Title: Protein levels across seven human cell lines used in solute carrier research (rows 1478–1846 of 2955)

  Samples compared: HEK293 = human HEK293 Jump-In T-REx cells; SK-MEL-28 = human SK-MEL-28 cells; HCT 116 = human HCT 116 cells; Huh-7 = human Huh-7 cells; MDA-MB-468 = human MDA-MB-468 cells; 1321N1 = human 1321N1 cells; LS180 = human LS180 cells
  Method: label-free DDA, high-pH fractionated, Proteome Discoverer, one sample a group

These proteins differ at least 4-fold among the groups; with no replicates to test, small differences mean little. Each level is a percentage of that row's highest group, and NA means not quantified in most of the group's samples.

Gene name	Protein name	HEK293	SK-MEL-28	HCT 116	Huh-7	MDA-MB-468	1321N1	LS180
DVL2	Segment polarity protein dishevelled homolog DVL-2	64	27	100	39	22	43	43
RNF25	E3 ubiquitin-protein ligase RNF25	100	44	25	27	27	74	19
CREBBP	CREB-binding protein	100	21	32	28	31	39	33
CD46	Membrane cofactor protein	11	16	13	88	100	30	68
APBB1	Amyloid beta precursor protein binding family B member 1	11	100	37	47	4	36	3
IL1RAP	Interleukin-1 receptor accessory protein	4	100	5	69	9	8	4
ATP5ME	ATP synthase F(0) complex subunit e, mitochondrial	74	100	70	95	73	12	83
ERCC2	General transcription and DNA repair factor IIH helicase subunit XPD	30	38	100	29	44	18	50
MAD2L1	Mitotic spindle assembly checkpoint protein MAD2A	83	35	100	33	23	59	54
SH2D4A	SH2 domain-containing protein 4A	14	11	52	51	42	100	47
HEXIM1	Protein HEXIM1	100	24	77	61	73	39	65
DRAP1	Dr1-associated corepressor	38	42	41	22	98	75	100
MAN1A1	Mannosyl-oligosaccharide 1,2-alpha-mannosidase IA	38	6	16	100	45	5	9
MPZL1	Myelin protein zero-like protein 1	43	45	33	79	100	54	15
SNAP23	Synaptosomal-associated protein 23	53	71	52	45	70	25	100
RIDA	2-iminobutanoate/2-iminopropanoate deaminase	16	17	29	100	28	53	12
RABEP2	Rab GTPase-binding effector protein 2	26	100	18	28	44	62	33
DMXL1	DmX-like protein 1	40	100	24	54	65	42	30
TBC1D8B	TBC1 domain family member 8B	31	15	100	22	4	4	16
PHPT1	14 kDa phosphohistidine phosphatase	40	41	22	100	38	47	28
GAN	Gigaxonin	21	20	87	32	100	24	29
FRMD4A	FERM domain-containing protein 4A	6	100	3	3	10	22	3
STK38	Serine/threonine-protein kinase 38	34	34	23	22	100	37	39
RIOX1	Ribosomal oxygenase 1	100	61	10	20	36	12	14
SERPINB2	Plasminogen activator inhibitor 2	4	100	3	7	21	2	4
WAC	WW domain-containing adapter protein with coiled-coil	63	32	61	32	24	42	100
HDDC2	5'-deoxynucleotidase HDDC2	100	59	62	17	35	20	23
MPP7	MAGUK p55 subfamily member 7	73	7	100	11	91	34	86
KCTD12	BTB/POZ domain-containing protein KCTD12	100	3	7	3	1	1	2
PARP14	Protein mono-ADP-ribosyltransferase PARP14	19	100	31	19	71	7	51
NDUFB5	NADH dehydrogenase [ubiquinone] 1 beta subcomplex subunit 5, mitochondrial	46	100	45	80	17	22	67
ETNK1	Ethanolamine kinase 1	25	32	29	100	14	10	30
GRB7	Growth factor receptor-bound protein 7	6	6	100	21	32	7	23
CERT1	Ceramide transfer protein	49	100	60	60	40	19	83
JMJD6	Bifunctional arginine demethylase and lysyl-hydroxylase JMJD6	63	65	91	60	23	100	31
ENO2	Gamma-enolase	52	100	81	15	22	39	54
TCEA3	Transcription elongation factor A protein 3	4	9	9	39	100	7	30
TBC1D5	TBC1 domain family member 5	25	100	47	89	35	57	83
COL2A1	Collagen alpha-1(II) chain	2	2	5	100	5	6	4
LAMB2	Laminin subunit beta-2	11	100	22	41	30	47	18
STK4	Serine/threonine-protein kinase 4	33	15	31	25	23	100	31
KIAA2013	Uncharacterized protein KIAA2013	71	100	69	56	18	49	63
RNF149	E3 ubiquitin-protein ligase RNF149	21	18	16	100	5	30	11
RHPN2	Rhophilin-2	24	24	55	43	100	20	38
BACC1	BPTF-associated chromatin complex component 1	46	24	17	100	15	51	34
PRKCD	Protein kinase C delta type	43	100	66	42	50	24	38
PCYT1A	Choline-phosphate cytidylyltransferase A	19	100	39	41	10	54	66
PLCH1	1-phosphatidylinositol 4,5-bisphosphate phosphodiesterase eta-1	21	67	60	100	24	71	59
SCO2	Protein SCO2 homolog, mitochondrial	88	100	36	25	29	19	18
RAC3	Ras-related C3 botulinum toxin substrate 3	16	10	17	100	3	12	8
UGT1A6	UDP-glucuronosyltransferase 1A6	5	4	5	2	1	3	100
MID1	E3 ubiquitin-protein ligase Midline-1	67	100	63	31	44	30	24
CRLF3	Cytokine receptor-like factor 3	82	100	97	34	16	36	23
SDF2L1	Stromal cell-derived factor 2-like protein 1	61	100	58	46	46	19	60
PNISR	Arginine/serine-rich protein PNISR	100	24	24	12	59	12	42
GTF3C6	General transcription factor 3C polypeptide 6	1	100	2	<1	2	1	3
MORF4L1	Mortality factor 4-like protein 1	39	22	100	89	29	73	17
SPTLC2	Serine palmitoyltransferase 2	63	20	78	14	52	18	100
BRK1	Protein BRICK1	22	100	64	44	81	92	58
PDXP	Chronophin	49	100	53	22	48	31	68
TLE3	Transducin-like enhancer protein 3	100	16	35	12	56	34	26
CDC42BPG	Serine/threonine-protein kinase MRCK gamma	7	7	22	8	100	5	56
H1-2	Histone H1.2	65	3	45	100	3	14	3
NAV1	Neuron navigator 1	37	36	38	25	100	88	27
SPG11	Spatacsin	31	94	19	100	20	44	75
ANK2	Ankyrin-2	94	100	13	41	24	42	23
TAP2	Antigen peptide transporter 2	16	29	19	5	100	8	75
PDZK1	Na(+)/H(+) exchange regulatory cofactor NHE-RF3	2	17	2	100	2	7	2
HABP4	Intracellular hyaluronan-binding protein 4	24	100	19	69	6	33	24
TBC1D13	TBC1 domain family member 13	100	69	13	85	20	76	37
ZC3HC1	Zinc finger C3HC-type protein 1	67	40	40	48	25	100	18
LIPT2	Octanoyl-[acyl-carrier-protein]:protein N-octanoyltransferase LIPT2, mitochondrial	1	<1	100	<1	1	1	<1
C11orf68	UPF0696 protein C11orf68	19	50	29	10	39	57	100
RAB25	Ras-related protein Rab-25	1	3	6	4	100	<1	27
RIPOR1	Rho family-interacting cell polarization regulator 1	20	26	52	90	22	100	45
ABLIM1	Actin-binding LIM protein 1	95	24	45	94	100	47	99
NBEAL2	Neurobeachin-like protein 2	38	24	32	45	54	63	100
FUCA2	Plasma alpha-L-fucosidase	29	50	50	22	27	19	100
TTC14	Tetratricopeptide repeat protein 14	100	5	8	6	3	13	2
SHPK	Sedoheptulokinase	55	26	100	10	22	51	71
VAMP7	Vesicle-associated membrane protein 7	83	47	23	37	100	36	28
CDCP1	CUB domain-containing protein 1	4	6	100	3	42	7	51
ZZZ3	ZZ-type zinc finger-containing protein 3	8	22	7	16	13	100	8
RPS6KA4	Ribosomal protein S6 kinase alpha-4	16	7	77	47	56	100	67
IREB2	Iron-responsive element-binding protein 2	18	50	45	100	70	25	23
PRNP	Major prion protein	3	100	7	2	2	18	21
IFT25	Intraflagellar transport protein 25 homolog	6	15	9	4	100	16	13
KIAA1671	Uncharacterized protein KIAA1671	44	18	100	28	99	63	70
RNF13	E3 ubiquitin-protein ligase RNF13	12	24	3	11	1	100	5
PPP1R9B	Neurabin-2	50	55	100	17	44	36	56
TMEM205	Transmembrane protein 205	12	36	33	32	100	44	61
SPINT2	Kunitz-type protease inhibitor 2	6	<1	29	4	100	2	58
SIPA1L1	Signal-induced proliferation-associated 1-like protein 1	100	29	26	39	32	24	91
MRPL2	Large ribosomal subunit protein uL2m	41	99	100	57	53	15	97
CD82	CD82 antigen	9	34	2	4	100	8	10
ANGPTL3	Angiopoietin-related protein 3	1	15	100	40	4	<1	1
TRMU	Mitochondrial tRNA-specific 2-thiouridylase 1	30	50	26	22	100	40	45
CIAO2B	Cytosolic iron-sulfur assembly component 2B	74	100	56	57	22	72	54
RALGAPB	Ral GTPase-activating protein subunit beta	40	100	19	33	52	30	39
CDCA2	Cell division cycle-associated protein 2	38	20	100	49	25	74	28
DNASE2	Deoxyribonuclease-2-alpha	35	60	18	11	100	21	62
MUC1	Mucin-1	<1	<1	<1	3	100	3	4
ATOX1	Copper transport protein ATOX1	4	100	6	8	60	33	22
SCCPDH	Saccharopine dehydrogenase-like oxidoreductase	49	52	6	81	100	94	68
SORL1	Sortilin-related receptor	31	27	38	43	82	16	100
ABR	Active breakpoint cluster region-related protein	32	100	38	6	25	56	96
SAMD9	Sterile alpha motif domain-containing protein 9	8	18	6	5	31	100	5
PLSCR1	Phospholipid scramblase 1	15	96	10	21	100	24	45
COMMD9	COMM domain-containing protein 9	28	100	17	28	54	57	36
TRIM47	E3 ubiquitin-protein ligase TRIM47	14	48	90	28	100	45	34
PHLDB2	Pleckstrin homology-like domain family B member 2	35	18	73	100	33	45	20
PALD1	Paladin	87	18	100	8	9	17	87
TUT4	Terminal uridylyltransferase 4	59	45	39	29	24	26	100
HDHD3	Haloacid dehalogenase-like hydrolase domain-containing protein 3	25	100	22	67	58	21	75
KLC4	Kinesin light chain 4	88	33	16	100	75	17	73
PTPN14	Tyrosine-protein phosphatase non-receptor type 14	32	35	15	16	23	100	9
IGSF8	Immunoglobulin superfamily member 8	8	100	6	21	15	20	7
TAOK3	Serine/threonine-protein kinase TAO3	20	65	18	34	100	51	64
CDC20	Cell division cycle protein 20 homolog	43	17	100	35	57	59	12
NSD3	Histone-lysine N-methyltransferase NSD3	38	21	100	31	39	43	32
MRPL27	Large ribosomal subunit protein bL27m	78	51	51	51	83	21	100
ASRGL1	Isoaspartyl peptidase/L-asparaginase	40	100	34	30	41	19	18
SCML2	Sex comb on midleg-like protein 2	100	8	24	43	20	45	9
TMCO1	Calcium load-activated calcium channel	24	100	20	88	37	25	43
NEU1	Sialidase-1	41	60	17	100	71	12	32
FECH	Ferrochelatase, mitochondrial	100	54	85	38	37	16	69
HEBP2	Heme-binding protein 2	94	25	36	37	93	24	100
UPF3B	Regulator of nonsense transcripts 3B	68	21	44	25	100	25	86
ALDH1L2	Mitochondrial 10-formyltetrahydrofolate dehydrogenase	7	85	25	35	100	20	11
TAX1BP1	Tax1-binding protein 1	49	99	27	100	60	60	23
NDUFB11	NADH dehydrogenase [ubiquinone] 1 beta subcomplex subunit 11, mitochondrial	100	39	67	32	97	11	71
CCDC137	Coiled-coil domain-containing protein 137	54	46	100	21	57	82	38
GPN1	GPN-loop GTPase 1	22	18	32	11	5	100	10
ENTPD5	Nucleoside diphosphate phosphatase ENTPD5	5	4	4	100	2	9	2
THEM6	Protein THEM6	67	43	22	33	85	23	100
CHMP5	Charged multivesicular body protein 5	100	92	67	79	18	100	43
COQ8A	Atypical kinase COQ8A, mitochondrial	88	20	57	40	39	65	100
GALNT1	Polypeptide N-acetylgalactosaminyltransferase 1	25	79	35	81	30	14	100
GOLGA5	Golgin subfamily A member 5	64	100	40	68	56	23	63
PLCB1	1-phosphatidylinositol 4,5-bisphosphate phosphodiesterase beta-1	27	37	23	100	15	43	35
MRPL49	Large ribosomal subunit protein mL49	23	29	40	29	45	20	100
RAB11FIP1	Rab11 family-interacting protein 1	25	22	100	63	90	18	89
LCMT1	Leucine carboxyl methyltransferase 1	24	100	28	34	27	41	37
C11orf54	Ester hydrolase C11orf54	31	28	36	100	76	16	19
TMEM30A	Cell cycle control protein 50A	40	68	48	100	25	24	42
TRMT44	Probable tRNA (uracil-O(2)-)-methyltransferase	3	2	3	3	1	5	100
KIF1A	Kinesin-like protein KIF1A	100	5	24	6	3	6	17
UQCRFS1	Cytochrome b-c1 complex subunit Rieske, mitochondrial	17	89	8	17	100	27	39
NEDD4	E3 ubiquitin-protein ligase NEDD4	29	21	21	44	28	100	63
STAT2	Signal transducer and activator of transcription 2	20	58	41	100	26	46	41
ATP5F1EP2	ATP synthase subunit epsilon-like protein, mitochondrial	80	100	28	32	92	15	67
PLEKHA6	Pleckstrin homology domain-containing family A member 6	30	32	18	18	88	9	100
SLC27A1	Long-chain fatty acid transport protein 1	5	100	6	5	42	16	11
ATP8A1	Phospholipid-transporting ATPase IA	12	7	3	3	7	21	100
ELL	RNA polymerase II elongation factor ELL	34	33	65	47	30	18	100
INA	Alpha-internexin	100	8	6	3	4	2	3
CASP7	Caspase-7	100	26	63	49	42	23	28
PIK3AP1	Phosphoinositide 3-kinase adapter protein 1	53	41	6	100	20	35	41
HMCES	Abasic site processing protein HMCES	21	37	28	28	100	16	23
USP1	Ubiquitin carboxyl-terminal hydrolase 1	100	40	76	33	22	40	20
CDC42EP1	Cdc42 effector protein 1	28	8	28	100	69	26	43
SERPINE2	Glia-derived nexin	1	100	11	8	2	48	13
RNF220	E3 ubiquitin-protein ligase RNF220	14	44	20	12	14	100	27
TGOLN2	Trans-Golgi network integral membrane protein 2	16	100	11	32	14	22	5
RPIA	Ribose-5-phosphate isomerase	18	15	100	19	35	46	48
HSPA13	Heat shock 70 kDa protein 13	37	74	40	81	42	100	24
AGRN	Agrin	53	12	23	100	99	56	63
RAB27B	Ras-related protein Rab-27B	100	22	2	4	18	20	27
SMPDL3B	Acid sphingomyelinase-like phosphodiesterase 3b	26	6	11	51	68	6	100
MELK	Maternal embryonic leucine zipper kinase	100	25	34	40	50	37	16
UBE2G2	Ubiquitin-conjugating enzyme E2 G2	37	67	41	58	46	100	20
IRF3	Interferon regulatory factor 3	45	33	25	86	100	28	41
B4GAT1	Beta-1,4-glucuronyltransferase 1	8	12	3	100	3	5	8
KIF7	Kinesin-like protein KIF7	51	100	9	38	9	26	26
OSBPL11	Oxysterol-binding protein-related protein 11	61	87	42	66	58	100	20
APPL2	DCC-interacting protein 13-beta	41	28	22	43	18	100	37
PPP1R1B	Protein phosphatase 1 regulatory subunit 1B	<1	6	<1	1	5	3	100
TJP3	Tight junction protein ZO-3	2	3	17	13	100	4	59
TTC9C	Tetratricopeptide repeat protein 9C	30	31	26	46	100	61	19
MYEF2	Myelin expression factor 2	100	14	3	5	48	8	<1
TTC19	Tetratricopeptide repeat protein 19, mitochondrial	85	43	52	22	37	37	100
CEMIP	Cell migration-inducing and hyaluronan-binding protein	3	34	4	3	4	4	100
TOR1B	Torsin-1B	38	40	21	19	13	100	9
MINDY2	Ubiquitin carboxyl-terminal hydrolase MINDY-2	3	2	42	100	<1	1	<1
ENGASE	Cytosolic endo-beta-N-acetylglucosaminidase	10	16	31	3	12	19	100
SSH3	Protein phosphatase Slingshot homolog 3	19	26	37	65	100	20	82
CDCA8	Borealin	63	19	70	49	35	100	11
GNAQ	Guanine nucleotide-binding protein G(q) subunit alpha	25	100	24	55	32	45	38
NHSL1	NHS-like protein 1	23	100	44	59	73	36	33
TRPS1	Zinc finger transcription factor Trps1	25	8	3	9	100	64	7
PARP2	Poly [ADP-ribose] polymerase 2	38	20	35	28	100	32	25
AP1G2	AP-1 complex subunit gamma-like 2	40	35	19	20	100	12	95
SMG8	Nonsense-mediated mRNA decay factor SMG8	52	76	79	69	6	100	34
LSM14B	Protein LSM14 homolog B	24	60	100	76	69	94	74
TRIM3	Tripartite motif-containing protein 3	18	100	22	23	19	96	25
PLAT	Tissue-type plasminogen activator	14	100	2	6	2	5	1
DLGAP4	Disks large-associated protein 4	7	100	31	91	29	51	44
C3	Complement C3	20	26	20	62	100	27	18
PAFAH1B2	Platelet-activating factor acetylhydrolase IB subunit alpha2	23	53	61	94	67	76	100
TENT2	Poly(A) RNA polymerase GLD2	2	6	41	5	7	3	100
ATP6V1G1	V-type proton ATPase subunit G 1	26	100	37	94	55	18	42
PPP1CC	Serine/threonine-protein phosphatase PP1-gamma catalytic subunit	100	27	57	18	16	57	38
UXS1	UDP-glucuronic acid decarboxylase 1	21	100	19	35	17	34	8
TGFBR2	TGF-beta receptor type-2	1	15	5	100	2	9	65
TMT1B	Thiol S-methyltransferase TMT1B	18	8	21	68	5	7	100
CHEK1	Serine/threonine-protein kinase Chk1	40	20	87	78	65	55	100
ARHGAP4	Rho GTPase-activating protein 4	13	3	30	13	7	7	100
ORC2	Origin recognition complex subunit 2	100	63	60	66	45	37	21
TEP1	Telomerase protein component 1	15	36	11	23	100	41	52
MAGT1	Dolichyl-diphosphooligosaccharide--protein glycosyltransferase subunit MAGT1	19	100	35	29	95	40	73
NT5C3B	7-methylguanosine phosphate-specific 5'-nucleotidase	100	16	13	18	15	11	11
ETFDH	Electron transfer flavoprotein-ubiquinone oxidoreductase, mitochondrial	100	27	18	34	56	37	86
CENPB	Major centromere autoantigen B	28	62	30	24	48	100	35
CNOT10	CCR4-NOT transcription complex subunit 10	27	23	100	29	61	26	71
GALNT3	Polypeptide N-acetylgalactosaminyltransferase 3	12	7	13	7	100	9	54
TERF2	Telomeric repeat-binding factor 2	39	21	100	45	43	31	75
PPIE	Peptidyl-prolyl cis-trans isomerase E	40	40	50	21	100	50	63
FSTL1	Follistatin-related protein 1	8	27	10	5	4	100	2
TLCD4	TLC domain-containing protein 4	<1	2	100	1	2	2	1
ANKRD16	Ankyrin repeat domain-containing protein 16	10	82	4	100	2	7	7
CADM1	Cell adhesion molecule 1	100	20	5	56	2	4	4
REG4	Regenerating islet-derived protein 4	<1	<1	1	<1	<1	<1	100
PURA	Transcriptional activator protein Pur-alpha	72	100	42	23	65	44	55
MIX23	Protein MIX23	13	58	28	66	43	29	100
TIMM21	Mitochondrial import inner membrane translocase subunit Tim21	35	16	100	18	20	22	35
DAB2IP	Disabled homolog 2-interacting protein	10	24	15	100	37	25	79
TRAM1	Translocating chain-associated membrane protein 1	5	100	59	29	24	7	70
SNRPE	Small nuclear ribonucleoprotein E	97	45	86	44	21	100	66
PLXNC1	Plexin-C1	8	100	4	7	6	4	4
RRAS2	Ras-related protein R-Ras2	9	27	40	35	31	100	52
CUL9	Cullin-9	8	12	4	6	100	12	4
SEC14L2	SEC14-like protein 2	14	32	23	6	100	9	11
NCAM1	Neural cell adhesion molecule 1	100	5	5	7	17	37	6
LCN2	Neutrophil gelatinase-associated lipocalin	2	2	18	1	100	5	15
RPRD1A	Regulation of nuclear pre-mRNA domain-containing protein 1A	100	27	74	82	55	15	50
FN3K	Fructosamine-3-kinase	6	45	11	100	20	24	84
DNAJB4	DnaJ homolog subfamily B member 4	9	36	100	70	21	58	25
C11orf98	Uncharacterized protein C11orf98	44	51	6	34	100	56	43
MTMR1	Phosphatidylinositol-3-phosphate phosphatase MTMR1	64	31	55	19	100	21	49
NUDT1	Oxidized purine nucleoside triphosphate hydrolase	34	64	70	43	35	100	10
STAG1	Cohesin subunit SA-1	24	41	44	47	45	100	47
GIPC2	PDZ domain-containing protein GIPC2	8	2	2	11	1	3	100
NCAPH2	Condensin-2 complex subunit H2	16	100	33	30	26	43	24
CENPV	Centromere protein V	100	7	25	77	52	19	83
SRGAP1	SLIT-ROBO Rho GTPase-activating protein 1	27	100	35	15	31	74	14
PTPN13	Tyrosine-protein phosphatase non-receptor type 13	100	15	28	23	26	38	39
CRAT	Carnitine O-acetyltransferase	21	20	18	88	96	48	100
DYNLRB1	Dynein light chain roadblock-type 1	13	81	42	75	53	100	47
KIF3B	Kinesin-like protein KIF3B	23	23	100	14	23	34	24
HABP2	Factor VII-activating protease	100	6	36	33	29	17	30
REEP6	Receptor expression-enhancing protein 6	10	4	20	100	1	<1	33
CRIP1	Cysteine-rich protein 1	<1	<1	13	2	2	1	100
OBSL1	Obscurin-like protein 1	69	55	30	40	100	95	19
WNK2	Serine/threonine-protein kinase WNK2	29	4	9	15	100	6	18
SRP19	Signal recognition particle 19 kDa protein	52	41	37	42	11	100	44
CMIP	C-Maf-inducing protein	100	31	18	43	27	18	68
ACTR1B	Beta-centractin	41	54	5	100	30	42	51
NAXD	ATP-dependent (S)-NAD(P)H-hydrate dehydratase	44	18	11	23	100	5	33
LRRC58	Leucine-rich repeat-containing protein 58	<1	<1	2	<1	2	<1	100
NT5DC3	5'-nucleotidase domain-containing protein 3	11	57	38	21	42	16	100
PURB	Transcriptional regulator protein Pur-beta	77	94	28	20	100	41	70
ABCB10	ATP-binding cassette sub-family B member 10, mitochondrial	100	13	49	42	34	62	47
ROBO1	Roundabout homolog 1	20	34	8	100	23	35	11
C6orf132	Uncharacterized protein C6orf132	6	9	11	10	100	9	22
NAPRT	Nicotinate phosphoribosyltransferase	29	85	97	85	3	6	100
SURF2	Surfeit locus protein 2	52	20	44	100	34	97	26
SLC20A1	Sodium-dependent phosphate transporter 1	6	64	7	45	5	100	4
AIF1L	Allograft inflammatory factor 1-like	45	2	100	6	55	<1	10
RDH10	Retinol dehydrogenase 10	7	6	13	32	100	17	25
FCHSD1	F-BAR and double SH3 domains protein 1	1	20	6	100	5	10	7
AGTRAP	Type-1 angiotensin II receptor-associated protein	26	100	54	13	45	45	40
TTK	Dual specificity protein kinase TTK	100	21	58	64	96	89	25
DDRGK1	DDRGK domain-containing protein 1	26	100	23	43	44	53	45
AKR7A3	Aldo-keto reductase family 7 member A3	<1	3	8	7	1	9	100
MAP2K7	Dual specificity mitogen-activated protein kinase kinase 7	100	16	38	38	23	20	25
GPRIN1	G protein-regulated inducer of neurite outgrowth 1	13	42	32	20	100	46	32
ZFPL1	Zinc finger protein-like 1	18	43	31	76	100	38	60
QNG1	Queuosine 5'-phosphate N-glycosylase/hydrolase	96	13	3	100	28	36	44
FBXO3	F-box only protein 3	28	31	29	17	100	29	17
SMAP1	Stromal membrane-associated protein 1	100	16	5	75	10	37	<1
GCFC2	Intron Large complex component GCFC2	100	18	90	26	27	55	23
NOA1	Nitric oxide-associated protein 1	37	100	68	55	21	25	16
NECAP2	Adaptin ear-binding coat-associated protein 2	67	70	40	60	25	100	46
ZSWIM9	Uncharacterized protein ZSWIM9	100	3	2	<1	8	4	9
GSDMD	Gasdermin-D	4	50	56	100	36	22	68
GTSE1	G2 and S phase-expressed protein 1	39	33	71	35	100	36	15
DHRS1	Dehydrogenase/reductase SDR family member 1	10	42	27	37	100	11	30
FASTKD1	FAST kinase domain-containing protein 1, mitochondrial	30	78	25	15	24	24	100
QSER1	Glutamine and serine-rich protein 1	52	18	90	43	85	43	100
CD47	Leukocyte surface antigen CD47	65	53	7	40	38	83	100
TMEM59	Transmembrane protein 59	11	37	2	100	14	47	9
SLC25A22	Mitochondrial glutamate carrier 1	19	45	99	37	29	47	100
COL5A2	Collagen alpha-2(V) chain	3	4	13	56	7	100	11
COG8	Conserved oligomeric Golgi complex subunit 8	39	43	49	43	33	23	100
PPP2R5A	Serine/threonine-protein phosphatase 2A 56 kDa regulatory subunit alpha isoform	34	56	45	12	100	42	54
SACS	Sacsin	100	54	85	39	16	87	45
CUTC	Copper homeostasis protein cutC homolog	100	14	48	13	23	14	4
POLR2G	DNA-directed RNA polymerase II subunit RPB7	51	21	85	51	57	100	37
NT5DC2	5'-nucleotidase domain-containing protein 2	100	21	39	21	50	46	75
ZMYM2	Zinc finger MYM-type protein 2	86	21	63	67	69	22	100
TMEM183A	Transmembrane protein 183A	3	2	100	3	3	5	5
DAB2	Disabled homolog 2	13	100	8	56	5	93	3
UAP1L1	UDP-N-acetylhexosamine pyrophosphorylase-like protein 1	26	100	23	93	26	65	88
PAGE1	P antigen family member 1	<1	NA	2	2	48	100	21
HSPB8	Heat shock protein beta-8	3	36	100	13	<1	4	<1
APOO	MICOS complex subunit MIC26	28	100	35	32	30	9	38
RBM42	RNA-binding protein 42	53	57	100	47	54	85	24
RAD18	E3 ubiquitin-protein ligase RAD18	52	30	100	52	13	53	53
EHBP1L1	EH domain-binding protein 1-like protein 1	8	23	100	20	90	20	58
CRIP2	Cysteine-rich protein 2	97	53	17	11	35	100	2
GALNT5	Polypeptide N-acetylgalactosaminyltransferase 5	5	8	20	18	<1	6	100
ENOSF1	Mitochondrial enolase superfamily member 1	34	52	50	20	100	9	33
NR3C1	Glucocorticoid receptor	40	34	8	21	61	100	14
ACOX3	Peroxisomal acyl-coenzyme A oxidase 3	8	9	12	100	45	33	14
PATJ	InaD-like protein	35	19	48	19	100	17	60
CEBPB	CCAAT/enhancer-binding protein beta	11	57	30	15	100	70	37
CRTC1	CREB-regulated transcription coactivator 1	14	41	11	8	15	6	100
MYO5C	Unconventional myosin-Vc	35	13	29	18	28	17	100
ITPK1	Inositol-tetrakisphosphate 1-kinase	43	79	37	10	29	9	100
ALMS1	Centrosome-associated protein ALMS1	44	23	44	24	41	100	25
MAPK9	Mitogen-activated protein kinase 9	100	4	18	19	58	20	25
PLEK2	Pleckstrin-2	8	5	22	5	16	9	100
IL16	Pro-interleukin-16	7	100	11	1	10	7	1
MAIP1	m-AAA protease-interacting protein 1, mitochondrial	25	100	48	31	66	22	53
LUC7L	Putative RNA-binding protein Luc7-like 1	74	49	78	89	24	88	100
CAMK1	Calcium/calmodulin-dependent protein kinase type 1	100	9	13	39	4	65	34
ATP6AP1	V-type proton ATPase subunit S1	42	62	34	34	100	23	57
OSTM1	Osteopetrosis-associated transmembrane protein 1	58	100	11	31	6	12	5
CEP55	Centrosomal protein of 55 kDa	65	25	48	36	42	100	26
NMI	N-myc-interactor	31	48	14	37	100	37	67
TP53I11	Tumor protein p53-inducible protein 11	22	3	14	5	83	2	100
MRPS12	Small ribosomal subunit protein uS12m	100	59	59	26	49	32	20
ZNF428	Zinc finger protein 428	100	50	40	41	10	27	21
UGT8	2-hydroxyacylsphingosine 1-beta-galactosyltransferase	15	4	30	2	14	4	100
NECTIN4	Nectin-4	4	6	11	5	100	3	15
UBAC2	Ubiquitin-associated domain-containing protein 2	57	39	45	25	100	48	51
TUBB4A	Tubulin beta-4A chain	14	100	19	3	1	30	2
NMNAT1	Nicotinamide/nicotinic acid mononucleotide adenylyltransferase 1	25	100	30	24	16	16	29
TTC27	Tetratricopeptide repeat protein 27	100	60	63	57	54	24	47
RGN	Regucalcin	1	2	1	100	2	5	<1
CYP1B1	Cytochrome P450 1B1	1	28	3	<1	100	1	<1
ZCCHC3	Zinc finger CCHC domain-containing protein 3	100	14	35	91	17	9	29
RPP40	Ribonuclease P protein subunit p40	38	23	54	91	100	46	61
HIKESHI	Protein Hikeshi	44	12	33	24	74	100	8
GPX2	Glutathione peroxidase 2	2	<1	<1	16	2	14	100
ABI2	Abl interactor 2	38	60	36	23	100	46	23
TP53BP2	Apoptosis-stimulating of p53 protein 2	100	77	40	51	48	75	20
TCIRG1	V-type proton ATPase 116 kDa subunit a 3	5	100	15	56	19	23	74
MAN1B1	Endoplasmic reticulum mannosyl-oligosaccharide 1,2-alpha-mannosidase	22	100	21	85	43	30	53
UBE2R2	Ubiquitin-conjugating enzyme E2 R2	100	36	38	22	23	33	33
ARRB1	Beta-arrestin-1	6	17	19	50	100	14	58
RIMOC1	RAB7A-interacting MON1-CCZ1 complex subunit 1	100	54	22	65	31	37	26
NDUFA7	NADH dehydrogenase [ubiquinone] 1 alpha subcomplex subunit 7	42	93	47	48	55	19	100
RTF2	Replication termination factor 2	24	100	41	25	52	33	30
ASAP1	Arf-GAP with SH3 domain, ANK repeat and PH domain-containing protein 1	64	100	45	38	28	68	17
FANCD2	Fanconi anemia group D2 protein	100	48	53	44	20	58	43
TAOK2	Serine/threonine-protein kinase TAO2	25	33	54	60	30	100	21
BLM	RecQ-like DNA helicase BLM	100	51	72	44	16	36	33
LNPK	Endoplasmic reticulum junction formation protein lunapark	76	100	31	57	44	22	35
FBN1	Fibrillin-1	1	10	3	3	3	100	2
IRF4	Interferon regulatory factor 4	1	100	2	1	<1	7	<1
STEAP3	Metalloreductase STEAP3	59	2	19	37	81	100	35
RP2	Protein XRP2	77	48	15	100	30	61	64
RUNX3	Runt-related transcription factor 3	7	100	8	<1	12	8	4
TRIM27	Zinc finger protein RFP	18	42	59	32	31	100	32
UGT1A1	UDP-glucuronosyltransferase 1A1	<1	1	<1	4	1	1	100
WDR91	WD repeat-containing protein 91	55	100	43	74	46	15	35
STING1	Stimulator of interferon genes protein	6	3	6	4	100	23	22
HYPK	Huntingtin-interacting protein K	19	86	54	23	34	100	37